Secreted proteins of Vibrio coralliilyticus ATCC BAA-450: wild type versus T6SS1 (Δhcp1) and T6SS2 (ΔtssM2) mutants

Culture supernatants of the coral and shellfish pathogen Vibrio coralliilyticus strain ATCC BAA-450 were collected after 5 hours of growth at 28°C in marine LB. The supernatants were filtered and their proteins precipitated, and wild type was compared with isogenic mutants lacking hcp1 or tssM2. The type VI secretion system (T6SS) is a contractile injection apparatus whose Hcp tube and VgrG/PAAR spike are expelled together with toxic effectors. Deleting hcp1 inactivates T6SS1, an antibacterial system, and deleting the membrane component tssM2 inactivates T6SS2, which targets eukaryotic cells.

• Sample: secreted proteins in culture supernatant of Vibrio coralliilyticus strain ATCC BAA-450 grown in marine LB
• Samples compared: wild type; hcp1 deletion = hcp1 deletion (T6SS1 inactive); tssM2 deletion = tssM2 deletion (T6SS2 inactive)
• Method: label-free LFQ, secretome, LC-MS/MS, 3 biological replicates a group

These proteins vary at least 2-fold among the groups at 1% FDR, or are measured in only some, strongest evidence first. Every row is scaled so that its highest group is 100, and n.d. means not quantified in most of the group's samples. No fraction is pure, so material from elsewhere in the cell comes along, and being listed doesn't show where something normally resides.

• WP_006961152.1 Hcp family type VI secretion system effector	wild type = 100, hcp1 deletion = <1, tssM2 deletion = 81
• UPI0001B95849	wild type = 100, hcp1 deletion = <1, tssM2 deletion = 93
• WP_006960006.1 YopT-type cysteine protease domain-containing protein	wild type = 81, hcp1 deletion = 100, tssM2 deletion = <1
• WP_006962095.1 type VI secretion system tip protein TssI/VgrG	wild type = 86, hcp1 deletion = 100, tssM2 deletion = <1
• WP_006961879.1 hypothetical protein	wild type = 100, hcp1 deletion = <1, tssM2 deletion = 88
• WP_006957348.1 hypothetical protein	wild type = 82, hcp1 deletion = 100, tssM2 deletion = <1
• WP_006961156.1 OmpA family protein	wild type = 100, hcp1 deletion = 2, tssM2 deletion = 88
• WP_006962090.1 type VI secretion system tube protein Hcp	wild type = 100, hcp1 deletion = 92, tssM2 deletion = 2
• WP_006961158.1 hypothetical protein	wild type = 92, hcp1 deletion = 1, tssM2 deletion = 100
• WP_006959328.1 hypothetical protein	wild type = 51, hcp1 deletion = 100, tssM2 deletion = <1
• WP_039952215.1 DUF4150 domain-containing protein	wild type = 89, hcp1 deletion = <1, tssM2 deletion = 100
• WP_006962196.1 hypothetical protein	wild type = 100, hcp1 deletion = <1, tssM2 deletion = 82
• WP_039951132.1 S-type pyocin domain-containing protein	wild type = 92, hcp1 deletion = 3, tssM2 deletion = 100
• WP_006962197.1 hypothetical protein	wild type = 20, hcp1 deletion = n.d., tssM2 deletion = 100
• WP_006962050.1 nucleoside triphosphate pyrophosphohydrolase family protein	wild type = 40, hcp1 deletion = 46, tssM2 deletion = 100

Most proteins fall into two groups. A Hcp family protein, an OmpA family protein, a DUF4150 (PAAR-like) protein, an S-type pyocin domain protein and several hypothetical proteins fall to near zero only in the hcp1 mutant, which marks them as T6SS1 cargo. A VgrG tip protein, a second Hcp tube protein, a YopT-type cysteine protease and other hypothetical proteins fall to near zero only in the tssM2 mutant, as expected for the T6SS2 tube, spike and effectors. A hypothetical protein and a nucleoside triphosphate pyrophosphohydrolase family protein fit neither pattern and are instead highest in the tssM2 mutant.